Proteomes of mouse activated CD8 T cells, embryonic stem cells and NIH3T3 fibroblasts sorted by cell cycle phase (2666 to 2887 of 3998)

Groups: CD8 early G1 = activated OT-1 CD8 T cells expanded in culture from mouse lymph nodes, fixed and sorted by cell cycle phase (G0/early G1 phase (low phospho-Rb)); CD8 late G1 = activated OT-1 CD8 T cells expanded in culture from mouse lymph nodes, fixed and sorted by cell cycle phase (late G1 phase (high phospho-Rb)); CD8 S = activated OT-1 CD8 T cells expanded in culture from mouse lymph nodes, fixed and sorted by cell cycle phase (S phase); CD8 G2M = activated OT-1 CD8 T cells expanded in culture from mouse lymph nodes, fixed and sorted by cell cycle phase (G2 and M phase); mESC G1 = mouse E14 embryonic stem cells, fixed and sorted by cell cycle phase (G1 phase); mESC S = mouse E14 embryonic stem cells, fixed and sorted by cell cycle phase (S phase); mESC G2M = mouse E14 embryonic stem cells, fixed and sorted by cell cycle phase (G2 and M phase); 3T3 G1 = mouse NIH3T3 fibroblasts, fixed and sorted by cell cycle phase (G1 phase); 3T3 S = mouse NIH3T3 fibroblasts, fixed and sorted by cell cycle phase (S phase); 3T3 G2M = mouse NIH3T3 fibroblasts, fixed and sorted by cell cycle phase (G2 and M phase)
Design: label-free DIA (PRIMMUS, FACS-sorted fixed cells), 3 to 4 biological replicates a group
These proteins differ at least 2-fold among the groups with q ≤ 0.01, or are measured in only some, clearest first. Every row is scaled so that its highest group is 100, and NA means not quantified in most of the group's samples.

gene	protein_name	CD8 early G1	CD8 late G1	CD8 S	CD8 G2M	mESC G1	mESC S	mESC G2M	3T3 G1	3T3 S	3T3 G2M
Arih2	E3 ubiquitin-protein ligase ARIH2	54	52	46	46	99	79	100	43	43	45
Tasor	Protein TASOR	41	39	39	40	96	95	100	19	30	34
Pias4	E3 SUMO-protein ligase PIAS4	48	50	57	55	82	81	100	44	35	36
Znf706	Zinc finger protein 706	20	21	20	17	82	100	94	45	59	45
Bid	BH3-interacting domain death agonist	44	39	37	45	86	72	56	100	100	93
Igsf8	Immunoglobulin superfamily member 8	34	45	43	47	35	39	33	100	98	80
Srsf10	Serine/arginine-rich splicing factor 10	94	100	97	96	66	66	62	47	48	46
Nudc	Nuclear migration protein nudC	55	61	62	62	89	100	94	36	42	37
Gtpbp10	GTP-binding protein 10	44	48	68	71	95	95	100	41	46	41
Igf2r	Cation-independent mannose-6-phosphate receptor	87	72	70	70	35	34	35	98	100	90
Wdr7	WD repeat-containing protein 7	51	48	47	48	43	64	75	95	100	97
Lix1l	LIX1-like protein	NA	NA	NA	NA	NA	32	NA	100	97	100
Pitpnc1	Cytoplasmic phosphatidylinositol transfer protein 1	100	98	93	89	91	91	81	NA	NA	22
Mlec	Malectin	100	92	87	88	53	53	49	90	71	77
Purb	Transcriptional regulator protein Pur-beta	66	61	59	60	22	20	18	78	100	81
Polr3b	DNA-directed RNA polymerase III subunit RPC2	60	60	55	56	90	87	100	43	39	39
Stam	Signal transducing adapter molecule 1	55	47	55	49	70	68	55	100	99	92
Qsox1	Sulfhydryl oxidase 1	100	61	55	61	NA	NA	NA	34	44	40
Ttc9c	Tetratricopeptide repeat protein 9C	99	93	91	98	40	30	38	73	100	94
Tecpr1	Tectonin beta-propeller repeat-containing protein 1	100	73	66	70	32	29	32	27	NA	24
Bag5	BAG family molecular chaperone regulator 5	66	69	65	63	60	48	48	100	100	99
Kdm8	Bifunctional peptidase and arginyl-hydroxylase JMJD5	69	90	93	98	95	80	100	59	44	38
Gtf3c6	General transcription factor 3C polypeptide 6	69	100	92	85	55	41	55	NA	24	NA
P33monox	Putative monooxygenase p33MONOX	77	91	94	100	26	28	22	NA	NA	NA
Meak7	MTOR-associated protein MEAK7	68	64	64	68	39	53	34	100	76	94
Abraxas2	BRISC complex subunit Abraxas 2	100	96	95	94	64	48	50	44	47	45
Txnrd2	Thioredoxin reductase 2, mitochondrial	62	73	65	76	NA	35	32	100	98	88
Coa7	Cytochrome c oxidase assembly factor 7	31	31	31	30	100	91	75	65	76	63
Copg1	Coatomer subunit gamma-1	100	92	95	93	51	50	50	98	86	92
Map4k5	Mitogen-activated protein kinase kinase kinase kinase 5	NA	NA	NA	NA	38	40	31	96	96	100
Ano8	Anoctamin-8	34	39	43	43	NA	NA	NA	96	93	100
Gpi	Glucose-6-phosphate isomerase	100	97	94	88	36	54	63	54	58	53
Gsta4	Glutathione S-transferase A4	NA	NA	NA	NA	74	100	98	35	32	32
Hk1	Hexokinase-1	100	87	84	84	43	43	40	61	56	61
Zfhx3	Zinc finger homeobox protein 3	NA	NA	NA	NA	NA	NA	40	89	100	83
Lancl2	LanC-like protein 2	65	58	58	63	44	43	57	100	100	98
Vrk3	Serine/threonine-protein kinase VRK3	86	83	78	85	95	100	91	42	39	52
Chst12	Carbohydrate sulfotransferase 12	31	27	27	26	NA	NA	30	93	93	100
Abhd14a	Protein ABHD14A	NA	NA	NA	NA	63	100	88	23	NA	NA
Phf21a	PHD finger protein 21A	34	29	36	44	78	66	61	77	100	68
Sun1	SUN domain-containing protein 1	34	34	34	35	100	93	83	54	52	57
Tbx3	T-box transcription factor TBX3	NA	NA	NA	NA	74	80	100	30	32	35
Vkorc1l1	Vitamin K epoxide reductase complex subunit 1-like protein 1	29	28	28	28	100	89	97	83	61	63
Wdr82	WD repeat-containing protein 82	100	99	90	92	90	85	91	55	41	41
Zcchc17	Zinc finger CCHC domain-containing protein 17	100	94	94	98	56	63	58	44	45	45
Cep68	Centrosomal protein of 68 kDa	43	60	68	63	61	88	100	37	60	54
Fam50a	Protein FAM50A	91	97	96	100	89	81	65	57	57	50
Baz1a	Bromodomain adjacent to zinc finger domain protein 1A	89	97	100	94	67	69	63	45	50	53
Paf1	RNA polymerase II-associated factor 1 homolog	75	77	76	77	93	100	91	50	57	53
Clcn7	H(+)/Cl(-) exchange transporter 7	49	48	51	50	41	40	38	100	98	96
Herpud1	Homocysteine-responsive endoplasmic reticulum-resident ubiquitin-like domain member 1 protein	85	99	100	100	NA	NA	NA	43	53	48
Xylb	Xylulose kinase	100	98	NA	NA	NA	26	38	NA	NA	NA
Rusf1	RUS family member 1	24	28	32	40	43	42	53	81	73	100
Ggt1	Glutathione hydrolase 1 proenzyme	67	50	51	49	100	26	34	NA	NA	NA
Adat1	tRNA-specific adenosine deaminase 1	36	37	40	34	100	80	74	53	46	51
Tardbp	TAR DNA-binding protein 43	100	98	94	95	61	64	75	52	51	49
Ubqln2	Ubiquilin-2	18	18	20	19	20	23	20	85	100	83
Mtmr10	Myotubularin-related protein 10	NA	NA	NA	NA	29	41	46	90	100	100
Emc10	ER membrane protein complex subunit 10	83	90	93	100	43	53	55	61	67	64
Rptor	Regulatory-associated protein of mTOR	54	50	52	50	59	57	61	100	81	85
Taf3	Transcription initiation factor TFIID subunit 3	85	95	89	79	88	100	77	49	38	34
Tcf3	Transcription factor E2-alpha	25	43	51	46	100	90	93	66	86	69
Ankrd52	Serine/threonine-protein phosphatase 6 regulatory ankyrin repeat subunit C	83	100	100	100	NA	NA	NA	37	42	33
Auh	Methylglutaconyl-CoA hydratase, mitochondrial	98	80	86	78	55	52	46	100	81	82
Tada3	Transcriptional adapter 3	48	51	55	58	100	90	78	55	55	50
Celsr3	Cadherin EGF LAG seven-pass G-type receptor 3	33	25	NA	NA	NA	NA	NA	100	98	87
Nmd3	60S ribosomal export protein NMD3	46	58	50	58	84	90	100	51	52	48
Tmem222	Transmembrane protein 222	32	33	43	48	91	100	78	NA	NA	40
Ing1	Inhibitor of growth protein 1	60	59	62	67	92	100	90	40	36	40
Talpid3	Protein TALPID3	NA	36	34	35	71	93	100	NA	52	48
Ddx24	ATP-dependent RNA helicase DDX24	78	87	83	79	94	100	90	35	36	31
Agps	Alkyldihydroxyacetonephosphate synthase, peroxisomal	96	97	98	100	87	71	78	53	51	49
Galm	Galactose mutarotase	NA	NA	NA	NA	96	97	100	50	46	44
Gabarap	Gamma-aminobutyric acid receptor-associated protein	89	95	100	100	NA	NA	NA	42	42	NA
Pdxk	Pyridoxal kinase	95	100	91	88	45	45	30	91	95	99
Iscu	Iron-sulfur cluster assembly enzyme ISCU	54	43	42	55	82	80	86	95	100	89
Prkd3	Serine/threonine-protein kinase D3	62	77	60	64	40	37	39	90	79	100
Nradd	Death domain-containing membrane protein NRADD	NA	NA	NA	NA	46	46	55	78	94	100
Fancg	Fanconi anemia group G protein homolog	80	92	100	90	NA	21	31	NA	NA	NA
Eid2	EP300-interacting inhibitor of differentiation 2	24	NA	NA	NA	81	89	100	NA	NA	NA
Hnrnph2	Heterogeneous nuclear ribonucleoprotein H2	100	94	89	89	46	48	42	64	66	60
Crlf3	Cytokine receptor-like factor 3	95	100	95	93	59	64	57	48	54	52
Riox1	Ribosomal oxygenase 1	95	97	96	100	71	71	67	54	51	47
Cyria	CYFIP-related Rac1 interactor A	100	80	77	74	40	46	50	NA	NA	NA
Tgfbr1	TGF-beta receptor type-1	86	86	92	100	NA	NA	NA	43	NA	29
Mto1	5-taurinomethyluridine-[tRNA] synthase subunit MTO1, mitochondrial	34	29	NA	32	66	88	100	50	47	52
Usp1	Ubiquitin carboxyl-terminal hydrolase 1	34	72	75	70	98	100	91	35	60	51
Ankrd46	Ankyrin repeat domain-containing protein 46	56	49	54	52	61	56	60	96	99	100
Mapk8	Mitogen-activated protein kinase 8	49	45	59	51	79	91	100	84	91	88
Smad1	Mothers against decapentaplegic homolog 1	44	53	51	53	81	73	76	98	95	100
Knstrn	Small kinetochore-associated protein	35	51	58	85	53	49	59	70	66	100
Depdc1b	DEP domain-containing protein 1B	NA	25	67	100	53	66	94	NA	NA	58
Larp4	La-related protein 4	49	62	59	60	100	93	97	57	64	60
Stmn1	Stathmin	89	97	100	81	65	79	61	41	40	37
Mier1	Mesoderm induction early response protein 1	81	94	97	100	60	61	48	50	57	54
Ddx59	Probable ATP-dependent RNA helicase DDX59	49	41	44	48	95	84	100	61	58	68
Mmtag2	Multiple myeloma tumor-associated protein 2 homolog	90	92	100	98	65	66	56	41	47	47
Mtfr1l	Mitochondrial fission regulator 1-like	38	33	33	32	95	92	100	80	69	60
Hmgcs1	Hydroxymethylglutaryl-CoA synthase, cytoplasmic	73	100	96	97	49	57	50	55	49	50
Usf2	Upstream stimulatory factor 2	31	27	27	20	58	100	74	83	80	57
Ercc5	DNA excision repair protein ERCC-5	51	34	45	30	73	53	81	100	71	84
Trub1	Pseudouridylate synthase TRUB1	43	46	43	45	100	96	96	58	69	63
Rpa2	Replication protein A 32 kDa subunit	78	82	80	76	90	99	100	46	51	47
Rufy1	RUN and FYVE domain-containing protein 1	71	66	70	67	44	35	35	94	89	100
Spcs3	Signal peptidase complex subunit 3	100	91	89	85	41	35	47	62	54	51
Aplf	Aprataxin and PNK-like factor	44	51	45	43	93	100	83	76	77	81
Polr3c	DNA-directed RNA polymerase III subunit RPC3	86	93	98	100	91	85	89	42	37	46
Brcc3	Lys-63-specific deubiquitinase BRCC36	100	98	98	83	50	55	46	53	54	51
Hmga1	High mobility group protein HMG-I/HMG-Y	23	22	21	19	50	54	45	94	100	95
Arl3	ADP-ribosylation factor-like protein 3	51	46	45	45	72	70	74	99	100	90
Fancl	E3 ubiquitin-protein ligase FANCL	NA	35	42	NA	68	100	65	63	75	78
Abr	Active breakpoint cluster region-related protein	100	88	85	87	47	41	45	55	51	58
Dock5	Dedicator of cytokinesis protein 5	34	34	34	31	41	38	37	93	96	100
Mccc1	Methylcrotonoyl-CoA carboxylase subunit alpha, mitochondrial	63	47	41	45	99	100	89	71	55	60
Zbtb17	Zinc finger and BTB domain-containing protein 17	34	27	57	46	54	89	100	NA	NA	NA
Arnt	Aryl hydrocarbon receptor nuclear translocator	35	35	36	38	100	76	69	83	89	86
Cib1	Calcium and integrin-binding protein 1	100	92	97	92	48	43	35	NA	NA	NA
Ankib1	Ankyrin repeat and IBR domain-containing protein 1	46	52	60	65	NA	NA	38	98	100	92
Ypel5	Protein yippee-like 5	65	47	45	50	48	49	50	90	100	95
Ndufb9	NADH dehydrogenase [ubiquinone] 1 beta subcomplex subunit 9	90	85	91	100	68	89	66	41	43	45
Nt5dc1	5'-nucleotidase domain-containing protein 1	96	100	92	98	48	60	56	72	76	76
Wdr91	WD repeat-containing protein 91	73	67	72	71	46	50	53	100	93	97
Rnf10	E3 ubiquitin-protein ligase RNF10	33	38	43	36	99	100	60	79	NA	57
Aim2	Interferon-inducible protein AIM2	44	43	40	45	87	100	73	NA	NA	NA
Rere	Arginine-glutamic acid dipeptide repeats protein	48	41	40	41	100	84	88	88	85	84
Gba1	Lysosomal acid glucosylceramidase	50	37	40	37	33	23	20	89	100	85
Armcx3	Armadillo repeat-containing X-linked protein 3	26	NA	NA	28	NA	NA	NA	96	87	100
Ndrg2	Protein NDRG2	100	86	80	84	64	55	57	26	33	29
Ramac	RNA guanine-N7 methyltransferase activating subunit	100	94	88	89	80	85	72	47	45	47
Nbea	Neurobeachin	48	NA	NA	26	NA	NA	27	94	95	100
Atad5	ATPase family AAA domain-containing protein 5	65	92	100	93	68	79	79	46	57	59
Poc1a	POC1 centriolar protein homolog A	59	88	93	100	NA	95	78	NA	53	43
Prdm10	PR domain zinc finger protein 10	99	98	86	100	86	93	96	44	43	44
Rab1b	Ras-related protein Rab-1B	95	93	92	91	43	50	50	81	97	100
Fam136a	Protein FAM136A	32	36	38	39	95	97	100	58	61	56
Selenot	Thioredoxin reductase-like selenoprotein T	100	89	93	95	57	51	43	37	37	33
Antkmt	Adenine nucleotide translocase lysine N-methyltransferase	72	69	78	79	36	40	46	94	83	100
Rmc1	Regulator of MON1-CCZ1 complex	100	87	81	86	40	34	46	72	65	71
Sms	Spermine synthase	54	52	50	49	94	86	100	58	58	54
Mettl15	12S rRNA N(4)-cytidine methyltransferase METTL15	53	47	51	50	47	59	54	81	89	100
Hint1	Adenosine 5'-monophosphoramidase HINT1	98	94	99	100	56	55	42	82	91	81
Cst3	Cystatin-C	70	60	58	65	24	28	19	86	100	81
Ap1g2	AP-1 complex subunit gamma-like 2	65	64	63	66	100	NA	NA	NA	NA	NA
Mdc1	Mediator of DNA damage checkpoint protein 1	32	36	40	38	100	83	75	54	63	54
Was	Actin nucleation-promoting factor WAS	100	100	99	97	NA	22	NA	NA	NA	NA
Dhx57	Putative ATP-dependent RNA helicase DHX57	70	55	59	57	29	42	68	100	89	98
Pdcd2l	Programmed cell death protein 2-like	63	67	61	65	70	96	100	40	40	45
Mapda	N6-Methyl-AMP deaminase	NA	NA	30	26	100	91	73	NA	NA	NA
Pex16	Peroxisomal membrane protein PEX16	90	89	90	100	66	66	52	42	51	49
Itprid2	Protein ITPRID2	52	65	62	61	39	61	50	87	100	90
Ptpn2	Tyrosine-protein phosphatase non-receptor type 2	90	97	96	100	66	61	56	46	40	43
Glb1	Beta-galactosidase	36	32	27	32	45	63	53	87	100	79
Mbnl3	Muscleblind-like protein 3	100	97	91	85	NA	NA	NA	51	23	22
Zscan21	Zinc finger and SCAN domain-containing protein 21	49	47	43	42	86	100	86	42	38	30
Tomm40	Mitochondrial import receptor subunit TOM40 homolog	44	39	42	39	100	76	72	72	60	62
Zbtb45	Zinc finger and BTB domain-containing protein 45	45	44	51	47	54	100	84	45	45	39
Strip1	Striatin-interacting protein 1	53	50	45	50	63	64	58	96	89	100
Chlsn	Cholesin	32	36	38	39	94	80	79	82	100	75
Abcd3	ATP-binding cassette sub-family D member 3	39	38	37	37	69	70	79	100	90	89
Ocrl	Inositol polyphosphate 5-phosphatase OCRL	40	NA	34	35	74	77	80	82	97	100
Opa3	Optic atrophy 3 protein homolog	67	73	70	69	NA	NA	43	93	86	100
Mapk11	Mitogen-activated protein kinase 11	58	59	54	51	NA	NA	40	100	98	92
Cdca3	Cell division cycle-associated protein 3	NA	27	78	100	NA	64	68	NA	43	50
Rmi2	RecQ-mediated genome instability protein 2	25	65	55	51	94	NA	100	NA	NA	NA
Fam114a2	Protein FAM114A2	61	56	54	53	52	48	53	100	85	89
Ppp1r35	Protein phosphatase 1 regulatory subunit 35	31	40	41	40	100	62	59	80	93	92
Serpinb2	Plasminogen activator inhibitor 2, macrophage	NA	NA	NA	NA	NA	NA	31	85	100	91
Patz1	POZ (BTB) and AT hook-containing zinc finger 1	24	31	29	29	100	57	49	NA	52	42
Uimc1	BRCA1-A complex subunit RAP80	71	70	77	77	100	27	35	38	43	41
Tnip2	TNFAIP3-interacting protein 2	100	85	92	91	NA	NA	NA	NA	NA	38
Cd44	CD44 antigen	49	43	42	42	NA	NA	NA	100	97	100
Golim4	Golgi integral membrane protein 4	44	44	44	44	NA	NA	NA	92	100	91
Focad	Focadhesin	92	87	86	85	50	43	57	98	90	100
Gstz1	Maleylacetoacetate isomerase	58	55	54	56	47	48	48	100	85	93
Wapl	Wings apart-like protein homolog	87	88	90	91	100	97	96	47	45	46
Ccdc88a	Girdin	100	46	NA	27	43	39	35	91	74	87
Nop56	Nucleolar protein 56	100	95	89	89	65	69	77	47	45	48
Gemin8	Gem-associated protein 8	44	43	45	44	100	78	99	49	43	43
Wasf2	Actin-binding protein WASF2	100	94	91	87	47	41	45	53	62	57
Fuca1	Tissue alpha-L-fucosidase	100	76	70	67	54	61	58	42	48	36
Katnbl1	KATNB1-like protein 1	NA	NA	40	45	77	100	96	33	39	43
Mcat	Malonyl-CoA-acyl carrier protein transacylase, mitochondrial	52	45	51	57	97	93	100	100	95	90
Wdr26	WD repeat-containing protein 26	87	76	74	72	48	44	50	100	86	96
Odf2	Outer dense fiber protein 2	45	54	68	76	92	96	100	37	39	45
Sbno1	Protein strawberry notch homolog 1	75	80	79	79	93	100	96	51	49	51
Mtmr6	Phosphatidylinositol-3,5-bisphosphate 3-phosphatase MTMR6	57	54	57	58	100	62	80	48	40	38
Smyd3	Histone-lysine N-methyltransferase SMYD3	87	88	91	100	81	79	97	50	54	60
Pphln1	Periphilin-1	43	40	37	29	100	66	77	66	81	73
Prps1	Ribose-phosphate pyrophosphokinase 1	98	96	100	97	86	94	98	54	48	49
Prkaca	cAMP-dependent protein kinase catalytic subunit alpha	65	59	57	56	45	51	49	99	100	98
Scrn3	Secernin-3	59	49	53	48	90	100	84	85	85	76
Macrod1	ADP-ribose glycohydrolase MACROD1	65	38	49	50	NA	NA	NA	100	78	74
Ptpn21	Tyrosine-protein phosphatase non-receptor type 21	NA	NA	40	42	42	NA	30	90	93	100
Myo1b	Unconventional myosin-Ib	100	82	88	94	37	37	37	63	54	61
Rab11fip1	Rab11 family-interacting protein 1	66	71	62	61	100	88	85	52	50	41
Itm2b	Integral membrane protein 2B	100	82	84	76	NA	NA	NA	55	45	48
Gatc	Glutamyl-tRNA(Gln) amidotransferase subunit C, mitochondrial	34	32	33	38	54	59	61	100	92	100
Tank	TRAF family member-associated NF-kappa-B activator	31	NA	27	30	NA	NA	NA	61	100	70
Il17ra	Interleukin-17 receptor A	93	81	97	100	NA	38	33	NA	NA	NA
Bcat2	Branched-chain-amino-acid aminotransferase, mitochondrial	69	58	60	62	82	98	100	53	46	48
Dffa	DNA fragmentation factor subunit alpha	81	76	70	71	97	100	87	46	41	53
Rragc	Ras-related GTP-binding protein C	87	78	72	68	42	53	43	100	91	84
Urb1	Nucleolar pre-ribosomal-associated protein 1	42	43	43	41	100	87	81	32	28	32
Sar1a	Small COPII coat GTPase SAR1A	64	59	61	61	56	53	49	100	96	100
Ndufa3	NADH dehydrogenase [ubiquinone] 1 alpha subcomplex subunit 3	90	96	100	96	72	55	64	32	34	36
Brap	BRCA1-associated protein	71	69	72	71	33	49	62	96	99	100
Taf6	Transcription initiation factor TFIID subunit 6	74	77	79	79	99	91	100	37	44	40
Atp6v1g1	V-type proton ATPase subunit G 1	44	46	46	45	79	71	57	100	92	96
Fancd2	Fanconi anemia group D2 protein homolog	45	64	77	80	80	83	100	49	48	65
Commd7	COMM domain-containing protein 7	95	97	100	92	45	50	41	85	90	73
Smc5	Structural maintenance of chromosomes protein 5	85	98	100	100	65	67	69	47	52	55
Polr3g	DNA-directed RNA polymerase III subunit RPC7	54	87	52	62	100	92	85	45	28	38
Clec16a	Protein CLEC16A	91	100	86	88	30	39	47	34	34	27
Anxa7	Annexin A7	100	92	86	85	54	53	49	97	94	97
Gtpbp4	GTP-binding protein 4	83	85	83	79	87	97	100	46	45	46
Urgcp	Up-regulator of cell proliferation	52	50	48	53	NA	NA	NA	100	91	96
Alg11	GDP-Man:Man(3)GlcNAc(2)-PP-Dol alpha-1,2-mannosyltransferase	52	49	57	45	74	71	70	100	89	97
Tor2a	Torsin-2A	83	82	95	100	44	50	54	56	62	57
Tpst2	Protein-tyrosine sulfotransferase 2	100	92	89	95	NA	49	28	77	55	54
Pja2	E3 ubiquitin-protein ligase Praja-2	NA	NA	NA	NA	NA	NA	37	100	83	77
Abt1	Activator of basal transcription 1	70	77	75	77	100	90	91	42	55	46
Amacr	Alpha-methylacyl-CoA racemase	37	57	34	63	71	61	65	100	94	96